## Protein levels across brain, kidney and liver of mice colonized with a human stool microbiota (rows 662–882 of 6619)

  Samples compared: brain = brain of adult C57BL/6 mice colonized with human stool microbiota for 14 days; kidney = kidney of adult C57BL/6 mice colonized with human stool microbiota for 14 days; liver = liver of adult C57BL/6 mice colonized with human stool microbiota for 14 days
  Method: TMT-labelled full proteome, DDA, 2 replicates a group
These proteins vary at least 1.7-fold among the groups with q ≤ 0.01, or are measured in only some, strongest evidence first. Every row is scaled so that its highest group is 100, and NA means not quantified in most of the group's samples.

| gene | protein name | brain | kidney | liver |
| --- | --- | --- | --- | --- |
| Hepacam | Hepatic and glial cell adhesion molecule | 100 | 13 | 13 |
| Acnat1 | Acyl-coenzyme A amino acid N-acyltransferase 1 | 15 | 100 | 75 |
| Gabbr1 | Gamma-aminobutyric acid type B receptor subunit 1 | 100 | 15 | 19 |
| Krt8 | Keratin, type II cytoskeletal 8 | 15 | 15 | 100 |
| Ank2 | Ankyrin-2 | 100 | 15 | 18 |
| Dner | Delta and Notch-like epidermal growth factor-related receptor | 100 | 15 | 18 |
| Cyp4a12a | Cytochrome P450 4A12A | 10 | 23 | 100 |
| Sh3glb2 | Endophilin-B2 | 100 | 17 | 15 |
| Slitrk1 | SLIT and NTRK-like protein 1 | 100 | 12 | 16 |
| Gck | Hexokinase-4 | 15 | 15 | 100 |
| Pde1b | Dual specificity calcium/calmodulin-dependent 3',5'-cyclic nucleotide phosphodiesterase 1B | 100 | 14 | 15 |
| Pgm2l1 | Glucose 1,6-bisphosphate synthase | 100 | 14 | 15 |
| Tmsb10 | Thymosin beta-10 | 100 | 15 | 11 |
| Septin3 | Neuronal-specific septin-3 | 100 | 15 | 20 |
| Cdhr5 | Cadherin-related family member 5 | 15 | 100 | 37 |
| Gabbr2 | Gamma-aminobutyric acid type B receptor subunit 2 | 100 | 15 | 17 |
| F11 | Coagulation factor XI | 15 | 38 | 100 |
| Timp3 | Metalloproteinase inhibitor 3 | 19 | 100 | 15 |
| Necap1 | Adaptin ear-binding coat-associated protein 1 | 100 | 15 | 19 |
| Gstt3 | Glutathione S-transferase theta-3 | 15 | 62 | 100 |
| Fscn1 | Fascin | 100 | 15 | 16 |
| Reep6 | Receptor expression-enhancing protein 6 | 14 | 15 | 100 |
| Ace | Angiotensin-converting enzyme | 17 | 100 | 15 |
| Htra1 | Serine protease HTRA1 | 100 | 37 | 13 |
| Mup20 | Major urinary protein 20 | 15 | 19 | 100 |
| Acsl6 | Long-chain-fatty-acid--CoA ligase 6 | 100 | 15 | 22 |
| Ntng1 | Netrin-G1 | 100 | 14 | 16 |
| Rab6b | Ras-related protein Rab-6B | 100 | 20 | 14 |
| Tinag | Tubulo-interstitial nephritis antigen | 12 | 100 | 17 |
| Hp | Haptoglobin | 15 | 23 | 100 |
| Nptxr | Neuronal pentraxin receptor | 100 | 15 | 24 |
| Scin | Scinderin | 15 | 100 | 18 |
| Baat | Bile acid-CoA:amino acid N-acyltransferase | 15 | 16 | 100 |
| Rmdn2 | Regulator of microtubule dynamics protein 2 | 15 | 16 | 100 |
| Hsd17b13 | 17-beta-hydroxysteroid dehydrogenase 13 | 15 | 21 | 100 |
| Tnr | Tenascin-R | 100 | 15 | 16 |
| Celf5 | CUGBP, Elav-like family member 5 | 100 | 16 | 16 |
| Dnal1 | Dynein axonemal light chain 1 | 100 | 14 | 14 |
| Slc5a11 | Sodium/myo-inositol cotransporter 2 | 16 | 100 | 16 |
| Ppp1r1b | Protein phosphatase 1 regulatory subunit 1B | 100 | 19 | 11 |
| Prrt3 | Proline-rich transmembrane protein 3 | 100 | 15 | 15 |
| Dhcr7 | 7-dehydrocholesterol reductase | 20 | 16 | 100 |
| Slc24a2 | Sodium/potassium/calcium exchanger 2 | 100 | 16 | 18 |
| Add2 | Beta-adducin | 100 | 16 | 28 |
| Sirpa | Tyrosine-protein phosphatase non-receptor type substrate 1 | 100 | 14 | 14 |
| Entpd5 | Ectonucleoside triphosphate diphosphohydrolase 5 | 16 | 100 | 73 |
| Tmem229a | Transmembrane protein 229A | 45 | 100 | 16 |
| Scg2 | Secretogranin-2 | 100 | 15 | 15 |
| Gria2 | Glutamate receptor 2 | 100 | 14 | 16 |
| Adam23 | Disintegrin and metalloproteinase domain-containing protein 23 | 100 | 16 | 23 |
| Acot7 | Cytosolic acyl coenzyme A thioester hydrolase | 100 | 15 | 20 |
| Gstt2 | Glutathione S-transferase theta-2 | 16 | 100 | 81 |
| Echdc2 | Enoyl-CoA hydratase domain-containing protein 2, mitochondrial | 16 | 100 | 66 |
| Ctnna2 | Catenin alpha-2 | 100 | 15 | 17 |
| Soat2 | Sterol O-acyltransferase 2 | 10 | 15 | 100 |
| Ftl1 | Ferritin light chain 1 | 14 | 25 | 100 |
| Slc25a22 | Mitochondrial glutamate carrier 1 | 100 | 16 | 47 |
| Fam219a | Protein FAM219A | 100 | 15 | 15 |
| Amy1 | Alpha-amylase 1 | 13 | 47 | 100 |
| Vcan | Versican core protein | 100 | 14 | 13 |
| Lsamp | Limbic system-associated membrane protein | 100 | 14 | 14 |
| Mapt | Microtubule-associated protein tau | 100 | 28 | 13 |
| Acad11 | Acyl-CoA dehydrogenase family member 11 | 16 | 100 | 75 |
| Gpam | Glycerol-3-phosphate acyltransferase 1, mitochondrial | 16 | 33 | 100 |
| Slc9c1 | Solute carrier family 9 member C1 | 19 | 9 | 100 |
| Rap1gds1 | Rap1 GTPase-GDP dissociation stimulator 1 | 100 | 15 | 16 |
| Pea15 | Astrocytic phosphoprotein PEA-15 | 100 | 17 | 16 |
| Cntn2 | Contactin-2 | 100 | 16 | 19 |
| Cmtm5 | CKLF-like MARVEL transmembrane domain-containing protein 5 | 100 | 13 | 16 |
| Aldoa | Fructose-bisphosphate aldolase A | 100 | 32 | 15 |
| Syn3 | Synapsin-3 | 100 | 16 | 23 |
| Slc4a4 | Electrogenic sodium bicarbonate cotransporter 1 | 72 | 100 | 16 |
| Atp5if1 | ATPase inhibitor, mitochondrial | 86 | 100 | 16 |
| Ppp2r2c | Serine/threonine-protein phosphatase 2A 55 kDa regulatory subunit B gamma isoform | 100 | 14 | 14 |
| Pmm1 | Phosphomannomutase 1 | 100 | 17 | 14 |
| Slc35d1 | Nucleotide sugar transporter SLC35D1 | 14 | 36 | 100 |
| Bsnd | Barttin | 16 | 100 | 21 |
| Kiaa0513 | Uncharacterized protein KIAA0513 | 100 | 21 | 14 |
| Fam177a1 | Protein FAM177A1 | 100 | 27 | 15 |
| Crebrf | CREB3 regulatory factor | 100 | 19 | 16 |
| Fhl2 | Four and a half LIM domains protein 2 | 35 | 100 | 16 |
| Sgip1 | SH3-containing GRB2-like protein 3-interacting protein 1 | 100 | 16 | 18 |
| Tmem205 | Transmembrane protein 205 | 15 | 40 | 100 |
| Moap1 | Modulator of apoptosis 1 | 16 | 20 | 100 |
| Cmah | Cytidine monophosphate-N-acetylneuraminic acid hydroxylase | 16 | 36 | 100 |
| Myo5a | Unconventional myosin-Va | 100 | 16 | 15 |
| Dgkb | Diacylglycerol kinase beta | 100 | 16 | 21 |
| Rph3a | Rabphilin-3A | 100 | 15 | 18 |
| Igsf21 | Immunoglobulin superfamily member 21 | 100 | 16 | 17 |
| Neu1 | Sialidase-1 | 16 | 100 | 28 |
| Afmid | Kynurenine formamidase | 15 | 47 | 100 |
| Hspa12a | Heat shock 70 kDa protein 12A | 100 | 19 | 14 |
| Ddt | D-dopachrome decarboxylase | 16 | 28 | 100 |
| Bin1 | Myc box-dependent-interacting protein 1 | 100 | 16 | 17 |
| Tdo2 | Tryptophan 2,3-dioxygenase | 15 | 16 | 100 |
| Dnajc6 | Auxilin | 100 | 18 | 14 |
| Pbld2 | Phenazine biosynthesis-like domain-containing protein 2 | 14 | 22 | 100 |
| Tmem35a | Novel acetylcholine receptor chaperone | 100 | 19 | 11 |
| Pip5k1c | Phosphatidylinositol 4-phosphate 5-kinase type-1 gamma | 100 | 16 | 19 |
| Camk2d | Calcium/calmodulin-dependent protein kinase type II subunit delta | 100 | 21 | 15 |
| Echdc3 | Enoyl-CoA hydratase domain-containing protein 3, mitochondrial | 14 | 59 | 100 |
| Aspg | 60 kDa lysophospholipase | 15 | 28 | 100 |
| Kcnd3 | A-type voltage-gated potassium channel KCND3 | 100 | 15 | 16 |
| Pde2a | cGMP-dependent 3',5'-cyclic phosphodiesterase | 100 | 16 | 20 |
| Tmsb4x | Thymosin beta-4 | 100 | 28 | 15 |
| Mtmr7 | Phosphatidylinositol-3-phosphate phosphatase MTMR7 | 100 | 11 | 17 |
| Bsn | Protein bassoon | 100 | 16 | 19 |
| Cds1 | Phosphatidate cytidylyltransferase 1 | 100 | 35 | 16 |
| Scn2a | Sodium channel protein type 2 subunit alpha | 100 | 16 | 18 |
| Scn4b | Sodium channel regulatory subunit beta-4 | 100 | 14 | 11 |
| Elavl4 | ELAV-like protein 4 | 100 | 15 | 19 |
| Fdps | Farnesyl pyrophosphate synthase | 19 | 15 | 100 |
| Agps | Alkyldihydroxyacetonephosphate synthase, peroxisomal | 18 | 100 | 16 |
| Rgs6 | Regulator of G-protein signaling 6 | 100 | 16 | 15 |
| Bcan | Brevican core protein | 100 | 16 | 19 |
| Ermn | Ermin | 100 | 16 | 19 |
| Tub | Tubby protein | 100 | 15 | 17 |
| Ephx1 | Epoxide hydrolase 1 | 16 | 20 | 100 |
| Psmb9 | Proteasome subunit beta type-9 | 15 | 30 | 100 |
| Mettl7a1 | Methyltransferase-like 7A1 | 16 | 100 | 90 |
| Nsg2 | Neuronal vesicle trafficking-associated protein 2 | 100 | 15 | 20 |
| Gss | Glutathione synthetase | 16 | 100 | 32 |
| Eppk1 | Epiplakin | 16 | 17 | 100 |
| Gas2 | Growth arrest-specific protein 2 | 16 | 100 | 34 |
| Cyp4v2 | Cytochrome P450 4V2 | 16 | 15 | 100 |
| Slc16a12 | Monocarboxylate transporter 12 | 16 | 100 | 54 |
| Akr1c19 | Aldo-keto reductase family 1, member C19 | 16 | 23 | 100 |
| Mthfs | 5-formyltetrahydrofolate cyclo-ligase | 16 | 86 | 100 |
| Sugct | Succinyl-CoA:glutarate CoA-transferase | 16 | 100 | 47 |
| Extl1 | Exostosin-like 1 | 100 | 16 | 20 |
| Amn | Protein amnionless | 16 | 100 | 25 |
| Ppp1r3b | Protein phosphatase 1 regulatory subunit 3B | 16 | 49 | 100 |
| Stradb | STE20-related kinase adapter protein beta | 100 | 10 | 19 |
| Slc18a2 | Synaptic vesicular amine transporter | 100 | 20 | 16 |
| Mgat1 | Alpha-1,3-mannosyl-glycoprotein 2-beta-N-acetylglucosaminyltransferase | 16 | 34 | 100 |
| Syngap1 | Ras/Rap GTPase-activating protein SynGAP | 100 | 16 | 22 |
| Hacl1 | 2-hydroxyacyl-CoA lyase 1 | 17 | 15 | 100 |
| Slc39a4 | Zinc transporter ZIP4 | 30 | 16 | 100 |
| Cacna2d2 | Voltage-dependent calcium channel subunit alpha-2/delta-2 | 100 | 16 | 20 |
| Lgals9 | Galectin-9 | 16 | 16 | 100 |
| Acsm5 | Acyl-coenzyme A synthetase ACSM5, mitochondrial | 16 | 86 | 100 |
| Pfkp | ATP-dependent 6-phosphofructokinase, platelet type | 100 | 25 | 15 |
| Lgi1 | Leucine-rich glioma-inactivated protein 1 | 100 | 16 | 20 |
| Dlgap1 | Disks large-associated protein 1 | 100 | 16 | 20 |
| Atp11a | Phospholipid-transporting ATPase IH | 17 | 100 | 23 |
| Slc6a9 | Sodium- and chloride-dependent glycine transporter 1 | 100 | 16 | 17 |
| Aass | Alpha-aminoadipic semialdehyde synthase, mitochondrial | 17 | 92 | 100 |
| Abcd3 | ATP-binding cassette sub-family D member 3 | 16 | 84 | 100 |
| Scn1a | Sodium channel protein type 1 subunit alpha | 100 | 17 | 23 |
| Cyp2c70 | Cytochrome P450 2C70 | 17 | 17 | 100 |
| Kcnj1 | ATP-sensitive inward rectifier potassium channel 1 | 17 | 100 | 37 |
| Hmgcl | Hydroxymethylglutaryl-CoA lyase, mitochondrial | 16 | 67 | 100 |
| Lypla1 | Acyl-protein thioesterase 1 | 17 | 100 | 71 |
| Cyp2c37 | Cytochrome P450 2C37 | 19 | 16 | 100 |
| Stmn3 | Stathmin-3 | 100 | 17 | 21 |
| Ckmt1 | Creatine kinase U-type, mitochondrial | 100 | 22 | 12 |
| Wscd1 | Sialate:O-sulfotransferase 1 | 100 | 20 | 16 |
| Acad10 | Acyl-CoA dehydrogenase family member 10 | 17 | 100 | 51 |
| Dnm3 | Dynamin-3 | 100 | 16 | 20 |
| Nova1 | RNA-binding protein Nova-1 | 100 | 15 | 16 |
| Frrs1l | DOMON domain-containing protein FRRS1L | 100 | 13 | 13 |
| Fuca2 | Plasma alpha-L-fucosidase | 18 | 100 | 17 |
| Dpp6 | A-type potassium channel modulatory protein DPP6 | 100 | 17 | 41 |
| Hspb8 | Heat shock protein beta-8 | 25 | 17 | 100 |
| Kif5c | Kinesin heavy chain isoform 5C | 100 | 16 | 21 |
| Nap1l5 | Nucleosome assembly protein 1-like 5 | 100 | 19 | 15 |
| Cryzl2 | Quinone oxidoreductase-like protein 2 | 17 | 100 | 24 |
| Kcnq2 | Potassium voltage-gated channel subfamily KQT member 2 | 100 | 16 | 19 |
| Clcn6 | H(+)/Cl(-) exchange transporter 6 | 100 | 19 | 16 |
| Ssr1 | Translocon-associated protein subunit alpha | 16 | 29 | 100 |
| Mgst3 | Glutathione S-transferase 3, mitochondrial | 100 | 79 | 15 |
| Pyroxd2 | Pyridine nucleotide-disulfide oxidoreductase domain-containing protein 2 | 17 | 100 | 25 |
| Gabra6 | Gamma-aminobutyric acid receptor subunit alpha-6 | 100 | 16 | 18 |
| Maob | Amine oxidase [flavin-containing] B | 29 | 16 | 100 |
| Rogdi | Protein rogdi homolog | 100 | 22 | 15 |
| Cplx2 | Complexin-2 | 100 | 15 | 13 |
| Fam234b | Protein FAM234B | 100 | 17 | 25 |
| Atp2b4 | Plasma membrane calcium-transporting ATPase 4 | 100 | 23 | 15 |
| Cdo1 | Cysteine dioxygenase type 1 | 15 | 33 | 100 |
| Gng8 | Guanine nucleotide-binding protein G(I)/G(S)/G(O) subunit gamma-8 | 100 | 16 | 18 |
| Aldob | Fructose-bisphosphate aldolase B | 16 | 82 | 100 |
| Ywhah | 14-3-3 protein eta | 100 | 18 | 17 |
| Pcbp3 | Poly(rC)-binding protein 3 | 100 | 34 | 16 |
| Col4a3 | Collagen alpha-3(IV) chain | 16 | 100 | 38 |
| Adra2a | Alpha-2A adrenergic receptor | 100 | 16 | 12 |
| Prox1 | Prospero homeobox protein 1 | 22 | 17 | 100 |
| Hcn2 | Potassium/sodium hyperpolarization-activated cyclic nucleotide-gated channel 2 | 100 | 15 | 15 |
| Abca6 | ATP-binding cassette sub-family A member 6 | 17 | 17 | 100 |
| Dbn1 | Drebrin | 100 | 18 | 16 |
| Pnlip | Pancreatic triacylglycerol lipase | 10 | 12 | 100 |
| Ptges | Prostaglandin E synthase | 24 | 100 | 17 |
| Cyp2c68 | Cytochrome P450, family 2, subfamily c, polypeptide 68 | 15 | 10 | 100 |
| Cpne6 | Copine-6 | 100 | 17 | 24 |
| Gabra3 | Gamma-aminobutyric acid receptor subunit alpha-3 | 100 | 16 | 19 |
| Gimap4 | GTPase IMAP family member 4 | 17 | 100 | 77 |
| Atp8a1 | Phospholipid-transporting ATPase IA | 100 | 17 | 19 |
| Idnk | Probable gluconokinase | 17 | 40 | 100 |
| H2-K1 | H-2 class I histocompatibility antigen, K-B alpha chain | 17 | 36 | 100 |
| Syt11 | Synaptotagmin-11 | 100 | 20 | 17 |
| Cdh1 | Cadherin-1 | 17 | 100 | 40 |
| Gprin1 | G protein-regulated inducer of neurite outgrowth 1 | 100 | 16 | 15 |
| Pllp | Plasmolipin | 100 | 28 | 12 |
| Dnajc27 | DnaJ homolog subfamily C member 27 | 100 | 16 | 20 |
| Acyp2 | Acylphosphatase-2 | 100 | 83 | 17 |
| Atp11c | Phospholipid-transporting ATPase 11C | 17 | 21 | 100 |
| Coq10b | Coenzyme Q-binding protein COQ10 homolog B, mitochondrial | 17 | 100 | 47 |
| Slc25a27 | Mitochondrial uncoupling protein 4 | 100 | 16 | 21 |
| Vkorc1 | Vitamin K epoxide reductase complex subunit 1 | 17 | 31 | 100 |
| Ncald | Neurocalcin-delta | 100 | 16 | 17 |
| Septin6 | Septin-6 | 100 | 17 | 19 |
| Asphd2 | Aspartate beta-hydroxylase domain-containing protein 2 | 100 | 16 | 19 |
| Hsd17b11 | Estradiol 17-beta-dehydrogenase 11 | 17 | 100 | 57 |
| Trim46 | Tripartite motif-containing protein 46 | 100 | 17 | 21 |
| Them7 | Novel Thioesterase superfamily domain and Saposin A-type domain containing protein (0610012H03Rik) | 17 | 100 | 25 |
| Naprt | Nicotinate phosphoribosyltransferase | 17 | 34 | 100 |
| Prune2 | Protein prune homolog 2 | 100 | 17 | 19 |
| Penk | Proenkephalin-A | 100 | 16 | 17 |
| Pcdh9 | Protocadherin 9 | 100 | 17 | 19 |
| Idh1 | Isocitrate dehydrogenase [NADP] cytoplasmic | 17 | 74 | 100 |
| Lrrc73 | Gm88 protein | 100 | 17 | 21 |
| Opalin | Opalin | 100 | 17 | 17 |